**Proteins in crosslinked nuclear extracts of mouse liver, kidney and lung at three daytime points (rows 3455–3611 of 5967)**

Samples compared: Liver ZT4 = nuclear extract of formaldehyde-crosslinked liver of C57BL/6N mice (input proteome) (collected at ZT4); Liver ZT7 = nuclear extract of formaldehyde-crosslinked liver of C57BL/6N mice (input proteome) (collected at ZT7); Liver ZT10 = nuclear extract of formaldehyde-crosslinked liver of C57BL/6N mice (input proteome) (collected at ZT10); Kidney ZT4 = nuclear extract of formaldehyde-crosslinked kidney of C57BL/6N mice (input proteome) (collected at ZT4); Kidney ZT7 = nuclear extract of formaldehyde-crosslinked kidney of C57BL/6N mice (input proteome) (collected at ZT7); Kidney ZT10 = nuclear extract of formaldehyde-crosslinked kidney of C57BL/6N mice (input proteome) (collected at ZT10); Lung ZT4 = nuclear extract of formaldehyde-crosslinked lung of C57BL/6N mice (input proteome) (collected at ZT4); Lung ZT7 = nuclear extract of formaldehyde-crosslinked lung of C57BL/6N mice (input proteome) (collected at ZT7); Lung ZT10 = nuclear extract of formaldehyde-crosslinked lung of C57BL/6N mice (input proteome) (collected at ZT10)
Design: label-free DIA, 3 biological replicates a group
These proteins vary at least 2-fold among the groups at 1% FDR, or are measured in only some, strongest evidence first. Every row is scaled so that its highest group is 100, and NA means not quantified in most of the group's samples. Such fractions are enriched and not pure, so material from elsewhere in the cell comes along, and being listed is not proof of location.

| Symbol | Description | Liver ZT4 | Liver ZT7 | Liver ZT10 | Kidney ZT4 | Kidney ZT7 | Kidney ZT10 | Lung ZT4 | Lung ZT7 | Lung ZT10 |
| --- | --- | --- | --- | --- | --- | --- | --- | --- | --- | --- |
| Tor1a | Torsin-1A | 100 | 77 | 87 | 57 | 34 | 39 | 42 | 54 | 37 |
| Ctbp1 | C-terminal-binding protein 1 | 51 | 58 | 41 | 51 | 58 | 58 | 84 | 95 | 100 |
| Dnaaf10 | Dynein axonemal assembly factor 10 | NA | 80 | NA | NA | 17 | NA | 100 | 66 | 64 |
| Map4k4 | Mitogen-activated protein kinase kinase kinase kinase 4 | NA | NA | NA | NA | 19 | 38 | 80 | 87 | 100 |
| Cherp | Calcium homeostasis endoplasmic reticulum protein | 83 | 100 | 35 | 83 | 71 | 39 | 30 | 29 | 40 |
| Glo1 | Lactoylglutathione lyase | 77 | 65 | 100 | 56 | 48 | 23 | 44 | 72 | 29 |
| Cdk1 | Cyclin-dependent kinase 1 | 20 | NA | 48 | 27 | 16 | 17 | 100 | 56 | 62 |
| Hmbs | Porphobilinogen deaminase | 46 | 61 | 73 | 59 | 62 | 33 | 83 | 100 | 52 |
| Sf3b1 | Splicing factor 3B subunit 1 | 78 | 100 | 49 | 51 | 58 | 47 | 32 | 35 | 47 |
| Ripor1 | Rho family-interacting cell polarization regulator 1 | NA | 18 | 40 | 21 | 25 | 24 | 84 | 86 | 100 |
| Son | Protein SON | 94 | 100 | 38 | 67 | 66 | 27 | 31 | 32 | 38 |
| Fcho2 | F-BAR domain only protein 2 | 48 | 47 | 44 | 77 | 86 | 61 | 87 | 91 | 100 |
| Apeh | Acylamino-acid-releasing enzyme | 37 | 24 | 65 | 66 | 71 | 100 | 40 | 78 | 38 |
| Smurf2 | E3 ubiquitin-protein ligase SMURF2 | 41 | 47 | 43 | 25 | 35 | 50 | 86 | 76 | 100 |
| Fbxo7 | F-box only protein 7 | 33 | 42 | 44 | 76 | 100 | 57 | 47 | 38 | 36 |
| Mapkapk2 | MAP kinase-activated protein kinase 2 | 39 | 58 | 48 | 70 | 68 | 70 | 93 | 100 | 86 |
| Micos13 | MICOS complex subunit MIC13 | 65 | 51 | 67 | 98 | 100 | 87 | 49 | 38 | 33 |
| Uchl3 | Ubiquitin carboxyl-terminal hydrolase isozyme L3 | 34 | 31 | 45 | 100 | 98 | 45 | 50 | 40 | 19 |
| Igf2bp1 | Insulin-like growth factor 2 mRNA-binding protein 1 | NA | NA | NA | 48 | 100 | 22 | NA | NA | 12 |
| Sfn | 14-3-3 protein sigma | NA | NA | NA | 33 | 25 | NA | 100 | 90 | 48 |
| Tcof1 | Treacle protein | 100 | 97 | 39 | 66 | 79 | 20 | 37 | 36 | 66 |
| Mtx3 | Metaxin | 66 | 29 | 67 | 81 | 82 | 100 | 74 | 68 | 80 |
| Mybbp1a | Myb-binding protein 1A | 78 | 100 | 57 | 28 | 45 | 28 | 21 | 14 | 35 |
| Calb1 | Calbindin | NA | NA | NA | 100 | 100 | 38 | NA | NA | NA |
| Crocc2 | Ciliary rootlet coiled-coil protein 2 | NA | NA | NA | NA | NA | NA | 60 | 13 | 100 |
| Shtn1 | Shootin-1 | 91 | 100 | 99 | 49 | 49 | 36 | 79 | 77 | 59 |
| Nefl | Neurofilament light polypeptide | NA | NA | NA | 16 | NA | NA | 91 | 19 | 100 |
| Strn | Striatin | 48 | 48 | 44 | 55 | 53 | 45 | 93 | 93 | 100 |
| Commd1 | COMM domain-containing protein 1 | 37 | 37 | 20 | 100 | 52 | 33 | 22 | 26 | 20 |
| Srek1 | Splicing regulatory glutamine/lysine-rich protein 1 | 87 | 100 | 46 | 87 | 76 | 47 | 38 | 35 | 49 |
| Ntan1 | Protein N-terminal asparagine amidohydrolase | NA | NA | 22 | 37 | 38 | 25 | 60 | 100 | 43 |
| Vdac3 | Non-selective voltage-gated ion channel VDAC3 | 42 | 24 | 44 | 26 | 34 | 100 | 70 | 77 | 84 |
| Stat1 | Signal transducer and activator of transcription 1 | 98 | 99 | 100 | 39 | 46 | 52 | 88 | 93 | 89 |
| Ppp1r21 | Protein phosphatase 1 regulatory subunit 21 | 48 | 53 | 48 | 80 | 100 | 75 | 42 | 37 | 56 |
| Chmp4b | Charged multivesicular body protein 4b | 27 | 26 | 29 | 100 | 76 | 53 | 77 | 83 | 60 |
| Tomm40l | Mitochondrial import receptor subunit TOM40B | NA | NA | NA | 25 | 24 | 100 | 39 | 32 | 32 |
| Cbx5 | Chromobox protein homolog 5 | 55 | 41 | 26 | 100 | 95 | 49 | 71 | 79 | 78 |
| Uba3 | NEDD8-activating enzyme E1 catalytic subunit | 34 | 23 | 45 | 48 | 54 | 83 | 91 | 100 | 74 |
| Golga4 | Golgin subfamily A member 4 | 52 | 56 | 33 | 83 | 100 | 72 | 33 | 36 | 40 |
| Grk2 | Beta-adrenergic receptor kinase 1 | 30 | 30 | 45 | 20 | 25 | 45 | 100 | 85 | 95 |
| Cfap53 | Cilia- and flagella-associated protein 53 | 100 | NA | NA | 55 | 58 | NA | 26 | 13 | 20 |
| Mrpl2 | Large ribosomal subunit protein uL2m | 43 | 33 | 81 | 59 | 46 | 100 | NA | NA | 16 |
| Arrdc1 | Arrestin domain-containing protein 1 | NA | NA | NA | 24 | 18 | 49 | 81 | 82 | 100 |
| Samd4b | Protein Smaug homolog 2 | 39 | 41 | 41 | 84 | 90 | 63 | 100 | 87 | 79 |
| Nudcd3 | NudC domain-containing protein 3 | NA | 31 | 36 | 80 | 68 | 50 | 95 | 100 | 95 |
| Eif2s2 | Eukaryotic translation initiation factor 2 subunit 2 | 46 | 100 | 57 | 62 | 59 | 40 | 30 | 28 | 37 |
| Aoc3 | Amine oxidase [copper-containing] 3 | 37 | 54 | 21 | 59 | 51 | 25 | 100 | 53 | 59 |
| Vnn1 | Pantetheinase | 48 | 43 | 32 | 100 | 51 | 68 | 25 | 30 | 23 |
| Ccdc28a | Isoform of Q8CEI3, Coiled-coil domain containing 28A | 22 | 27 | NA | 100 | 57 | NA | 30 | 28 | 39 |
| Ralgapa2 | Ral GTPase-activating protein subunit alpha-2 | 21 | 40 | 43 | 37 | 41 | 100 | 53 | 61 | 74 |
| Eif3a | Eukaryotic translation initiation factor 3 subunit A | 72 | 100 | 95 | 52 | 67 | 60 | 37 | 38 | 55 |
| Csnk1d | Casein kinase I isoform delta | 31 | 48 | 44 | 28 | 37 | 47 | 77 | 67 | 100 |
| Snx16 | Sorting nexin-16 | 65 | 49 | 72 | 65 | 100 | 14 | 20 | 14 | NA |
| Vti1a | Vesicle transport through interaction with t-SNAREs homolog 1A | 26 | 28 | 19 | 100 | 56 | 44 | 56 | 49 | 42 |
| Sdhaf4 | Succinate dehydrogenase assembly factor 4, mitochondrial | 58 | 33 | 58 | 100 | 62 | 36 | 21 | 22 | NA |
| Mdp1 | Magnesium-dependent phosphatase 1 | 32 | 42 | 29 | 96 | 100 | 33 | 45 | 45 | 23 |
| Cmpk1 | UMP-CMP kinase | 37 | 36 | 42 | 100 | 94 | 42 | 38 | 42 | 24 |
| Rpl7l1 | Large ribosomal subunit protein uL30-like 1 | 65 | 100 | 93 | 20 | 45 | 24 | 40 | 18 | 56 |
| Hsd3b4 | NADPH-dependent 3-keto-steroid reductase Hsd3b4 | NA | 18 | 11 | 20 | 11 | 100 | NA | NA | NA |
| Agmo | Alkylglycerol monooxygenase | 97 | 100 | 87 | NA | NA | 13 | NA | NA | NA |
| Rpl3 | Large ribosomal subunit protein uL3 | 38 | 100 | 85 | 22 | 27 | 41 | 15 | 13 | 22 |
| Prxl2c | Peroxiredoxin-like 2C | 46 | 85 | 59 | 22 | 24 | 40 | 72 | 77 | 100 |
| Cbx1 | Chromobox protein homolog 1 | 39 | 42 | 27 | 100 | 80 | 41 | 60 | 70 | 79 |
| Pfdn5 | Prefoldin subunit 5 | 33 | 34 | 26 | 91 | 73 | 42 | 96 | 100 | 65 |
| Noc4l | Nucleolar complex protein 4 homolog | 58 | 100 | 74 | 26 | 29 | 33 | NA | NA | 32 |
| Hddc2 | 5'-deoxynucleotidase HDDC2 | NA | NA | NA | 100 | 74 | 40 | 57 | 63 | 29 |
| Arap1 | Arf-GAP with Rho-GAP domain, ANK repeat and PH domain-containing protein 1 | 53 | 42 | 40 | 28 | 19 | 49 | 99 | 100 | 88 |
| Vps50 | Syndetin | 24 | 40 | 38 | 48 | 66 | 100 | 55 | 52 | 63 |
| Hoxa5 | Homeobox protein Hox-A5 | NA | NA | NA | NA | NA | 24 | 77 | 81 | 100 |
| Dip2a | Disco-interacting protein 2 homolog A | NA | 28 | NA | 25 | 44 | 93 | 74 | 74 | 100 |
| Ugt1a10 | Ugt1a10 readthrough, UDP-glucuronosyltransferase | NA | NA | NA | 39 | 20 | 100 | NA | NA | NA |
| Pank4 | 4'-phosphopantetheine phosphatase | 23 | 33 | 48 | 24 | 33 | 100 | 51 | 42 | 46 |
| Znf768 | Zinc finger protein 768 | 43 | 95 | 45 | 66 | 96 | 100 | 22 | 32 | 26 |
| Dusp23 | Dual specificity protein phosphatase 23 | 90 | 100 | 97 | 87 | 67 | 73 | 46 | 45 | 39 |
| Isca1 | Iron-sulfur cluster assembly 1 homolog, mitochondrial | 28 | 28 | 32 | 100 | 52 | 71 | 22 | 24 | NA |
| Fbxo30 | F-box only protein 30 | 27 | 49 | 61 | 33 | 52 | 63 | 100 | 92 | 74 |
| Rab17 | Ras-related protein Rab-17 | 36 | 20 | 37 | 100 | 65 | 66 | NA | NA | NA |
| Pitpnb | Phosphatidylinositol transfer protein beta isoform | 71 | 47 | 100 | 27 | 28 | 39 | 70 | 77 | 53 |
| Spg7 | Mitochondrial inner membrane m-AAA protease component paraplegin | 71 | 32 | 79 | 54 | 45 | 100 | 30 | 22 | 26 |
| Crtc3 | CREB-regulated transcription coactivator 3 | 38 | 33 | 46 | 45 | 45 | 38 | 100 | 92 | 89 |
| Znf219 | Zinc finger protein 219 | 67 | 100 | 34 | 42 | 50 | 33 | 26 | 26 | 31 |
| Slc5a2 | Sodium/glucose cotransporter 2 | NA | NA | NA | 25 | 34 | 100 | NA | NA | NA |
| Cc2d1b | Coiled-coil and C2 domain-containing protein 1B | 57 | 29 | 37 | 44 | 44 | 56 | 94 | 93 | 100 |
| Actn4 | Alpha-actinin-4 | 42 | 49 | 42 | 76 | 100 | 58 | 83 | 84 | 86 |
| Hmgb2 | High mobility group protein B2 | 39 | 43 | 21 | 90 | 61 | 61 | 99 | 100 | 84 |
| Clcc1 | Chloride channel CLIC-like protein 1 | 87 | 64 | 100 | 45 | 35 | 59 | 55 | 56 | 59 |
| Ano10 | Anoctamin-10 | NA | NA | NA | 21 | 25 | 52 | 100 | 77 | 79 |
| Sostdc1 | Sclerostin domain-containing protein 1 | NA | NA | NA | 100 | 54 | 39 | NA | NA | NA |
| Srsf6 | Serine/arginine-rich splicing factor 6 | 100 | 80 | 50 | 84 | 88 | 49 | 38 | 32 | 35 |
| Nol3 | Nucleolar protein 3 | NA | NA | NA | 63 | 81 | 28 | 100 | 89 | 81 |
| Srsf5 | Serine/arginine-rich splicing factor 5 | 100 | 94 | 32 | 84 | 79 | 40 | 25 | 27 | 32 |
| Shc1 | SHC-transforming protein 1 | 94 | 100 | 93 | 38 | 52 | 44 | 72 | 63 | 64 |
| Ttc39b | Tetratricopeptide repeat protein 39B | 49 | 53 | 100 | NA | 15 | 27 | 61 | 50 | 40 |
| Mrpl17 | Large ribosomal subunit protein bL17m | 91 | 50 | 64 | 100 | 95 | 60 | 23 | 38 | 25 |
| Cwc25 | Pre-mRNA-splicing factor CWC25 homolog | 83 | 100 | 29 | 57 | 52 | 27 | 26 | 24 | 45 |
| Slc5a1 | Sodium/glucose cotransporter 1 | NA | NA | NA | NA | 17 | 100 | NA | NA | NA |
| Tor1b | Torsin-1B | 46 | 45 | 43 | 80 | 44 | 69 | 96 | 95 | 100 |
| Poc5 | Centrosomal protein POC5 | 40 | 29 | 18 | 37 | 36 | 22 | 92 | 49 | 100 |
| Rab9a | Ras-related protein Rab-9A | 100 | 73 | 70 | 60 | 34 | 28 | 43 | 46 | 29 |
| Sfswap | Splicing factor, suppressor of white-apricot homolog | 95 | 100 | 39 | 36 | 77 | 38 | 36 | 30 | 56 |
| Mrpl10 | Large ribosomal subunit protein uL10m | 60 | 41 | 93 | 76 | 72 | 100 | 27 | 25 | 35 |
| Fgf1 | Fibroblast growth factor 1 | 27 | NA | 25 | 42 | 40 | 27 | 71 | 100 | 53 |
| Dgat2 | Diacylglycerol O-acyltransferase 2 | 52 | 100 | 74 | NA | 12 | 32 | NA | NA | NA |
| Supv3l1 | ATP-dependent RNA helicase SUPV3L1, mitochondrial | 55 | 56 | 79 | 49 | 52 | 100 | 28 | 26 | 24 |
| Tomm22 | Mitochondrial import receptor subunit TOM22 homolog | 33 | 24 | 73 | 100 | 58 | 69 | 35 | 39 | 39 |
| Bcap29 | B-cell receptor-associated protein 29 | 30 | 30 | 36 | 45 | 35 | 62 | 97 | 100 | 91 |
| Tubb6 | Tubulin beta-6 chain | 22 | 15 | 39 | 63 | 100 | 38 | 54 | 39 | 54 |
| Erlin2 | Erlin-2 | 30 | 29 | 32 | 69 | 74 | 100 | 65 | 67 | 67 |
| Lcp2 | Lymphocyte cytosolic protein 2 | 38 | 18 | 55 | NA | NA | NA | 82 | 82 | 100 |
| Pafah1b1 | Platelet-activating factor acetylhydrolase IB subunit beta | 28 | 41 | 51 | 39 | 41 | 90 | 85 | 89 | 100 |
| Kcnab2 | Voltage-gated potassium channel subunit beta-2 | NA | NA | NA | 22 | 37 | 77 | 100 | 92 | 91 |
| Kars1 | Lysine--tRNA ligase | 75 | 71 | 100 | 32 | 43 | 57 | 51 | 54 | 49 |
| Fgfr3 | Fibroblast growth factor receptor 3 | NA | NA | NA | 100 | NA | NA | 25 | 35 | 26 |
| Arglu1 | Arginine and glutamate-rich protein 1 | 96 | 100 | 38 | 100 | 90 | 43 | 28 | 30 | 35 |
| Asap1 | Arf-GAP with SH3 domain, ANK repeat and PH domain-containing protein 1 | 44 | 51 | 44 | 40 | 39 | 42 | 85 | 91 | 100 |
| Rusf1 | RUS family member 1 | 19 | 99 | 24 | 22 | 20 | 30 | 46 | 100 | 46 |
| Sipa1l1 | Signal-induced proliferation-associated 1-like protein 1 | 41 | 35 | 41 | 100 | 88 | 55 | 52 | 38 | 56 |
| Sdcbp | Syntenin-1 | NA | NA | 38 | 45 | 51 | 36 | 100 | 98 | 63 |
| Cpt1b | Carnitine O-palmitoyltransferase 1, muscle isoform | NA | NA | 13 | 21 | 29 | 100 | 62 | 12 | 25 |
| Itih4 | Inter alpha-trypsin inhibitor, heavy chain 4 | 49 | 47 | 56 | 86 | 34 | 41 | 99 | 100 | 77 |
| Ddx24 | ATP-dependent RNA helicase DDX24 | 74 | 100 | 56 | 36 | 66 | 52 | 31 | 16 | 47 |
| Ctnnb1 | Catenin beta-1 | 43 | 54 | 43 | 29 | 39 | 33 | 68 | 69 | 100 |
| Rdh10 | Retinol dehydrogenase 10 | 43 | 42 | 81 | 40 | 43 | 100 | 30 | 30 | 27 |
| Thoc7 | THO complex subunit 7 homolog | 80 | 100 | 46 | 90 | 78 | 45 | 35 | 36 | 29 |
| Hfe | Hereditary hemochromatosis protein homolog | 39 | 65 | 39 | 37 | 23 | 21 | 100 | 88 | 67 |
| Sf3b2 | Splicing factor 3B subunit 2 | 81 | 100 | 39 | 67 | 70 | 28 | 30 | 30 | 38 |
| Utp14a | U3 small nucleolar RNA-associated protein 14 homolog A | 79 | 100 | 43 | 41 | 62 | 21 | 33 | 32 | 43 |
| Manf | Mesencephalic astrocyte-derived neurotrophic factor | 100 | 59 | 75 | 52 | 31 | 28 | 49 | 49 | 34 |
| Slc39a10 | Zinc transporter ZIP10 | NA | NA | NA | 41 | 25 | NA | 99 | 98 | 100 |
| Ran | GTP-binding nuclear protein Ran | 43 | 62 | 55 | 72 | 41 | 100 | 73 | 88 | 61 |
| F13b | Coagulation factor XIII B chain | 38 | 46 | 56 | 78 | 43 | 45 | 82 | 78 | 100 |
| Phc2 | Polyhomeotic-like protein 2 | 42 | 45 | 32 | 70 | 73 | 51 | 72 | 63 | 100 |
| Syvn1 | E3 ubiquitin-protein ligase synoviolin | 45 | 89 | 63 | 18 | 16 | 100 | 44 | 57 | 43 |
| Pyroxd2 | Pyridine nucleotide-disulfide oxidoreductase domain-containing protein 2 | 26 | NA | 27 | 61 | 77 | 100 | NA | NA | 48 |
| Magee1 | Melanoma-associated antigen E1 | 60 | 71 | 100 | NA | NA | 25 | 16 | NA | NA |
| Nkiras2 | NF-kappa-B inhibitor-interacting Ras-like protein 2 | 34 | 35 | 32 | 100 | 80 | 79 | 76 | 73 | 80 |
| Emc2 | ER membrane protein complex subunit 2 | 69 | 100 | 83 | 78 | 57 | 74 | 40 | 44 | 38 |
| Cd84 | SLAM family member 5 | 14 | 14 | 22 | NA | NA | NA | 83 | 100 | 74 |
| Amotl2 | Angiomotin-like protein 2 | 61 | 46 | 26 | 32 | 44 | 35 | 70 | 70 | 100 |
| Pnpla6 | Patatin-like phospholipase domain-containing protein 6 | 20 | 23 | 36 | 45 | 49 | 100 | 26 | 30 | 38 |
| Ubqln2 | Ubiquilin-2 | 25 | 28 | 28 | 61 | 50 | 27 | 100 | 98 | 59 |
| Srrt | Serrate RNA effector molecule homolog | 100 | 93 | 62 | 69 | 74 | 49 | 43 | 38 | 47 |
| Nop56 | Nucleolar protein 56 | 76 | 100 | 81 | 21 | 37 | 26 | 23 | 13 | 37 |
| Ptar1 | Protein prenyltransferase alpha subunit repeat containing 1 | NA | 28 | 38 | 34 | 40 | 71 | 100 | 84 | 63 |
| Mybpc1 | Myosin binding protein C, slow-type | NA | NA | 8 | NA | NA | NA | 100 | NA | 11 |
| Qrsl1 | Glutamyl-tRNA(Gln) amidotransferase subunit A, mitochondrial | 24 | 26 | 36 | 41 | 50 | 100 | 29 | 32 | NA |
| H4c1 | Histone H4 | 37 | 56 | 26 | 50 | 55 | 100 | 62 | 41 | 64 |
| P3h3 | Prolyl 3-hydroxylase 3 | NA | 21 | 27 | 36 | 33 | 29 | 74 | 96 | 100 |
| Guca2b | Guanylate cyclase activator 2B | NA | NA | NA | 100 | 41 | 27 | NA | NA | NA |
| Tmpo | Lamina-associated polypeptide 2, isoforms beta/delta/epsilon/gamma | 57 | 62 | 27 | 75 | 74 | 32 | 71 | 63 | 100 |
| Ngdn | Neuroguidin | 73 | 100 | 48 | 40 | 51 | 13 | 59 | 49 | 49 |
| Ptges | Prostaglandin E synthase | NA | NA | NA | NA | 32 | 13 | 52 | 67 | 100 |
| Gramd4 | GRAM domain-containing protein 4 | 23 | 23 | 19 | 41 | 43 | 77 | 86 | 88 | 100 |
| Yme1l1 | ATP-dependent zinc metalloprotease YME1L1 | 100 | 39 | 82 | 99 | 78 | 80 | 40 | 49 | 38 |
| Usp30 | Ubiquitin carboxyl-terminal hydrolase 30 | 18 | 13 | 34 | 53 | 27 | 100 | 29 | NA | NA |
| Znf326 | DBIRD complex subunit ZNF326 | 74 | 94 | 47 | 100 | 85 | 56 | 35 | 35 | 39 |
| Mycbp2 | E3 ubiquitin-protein ligase MYCBP2 | 29 | 26 | 53 | 68 | 53 | 100 | 93 | 63 | 89 |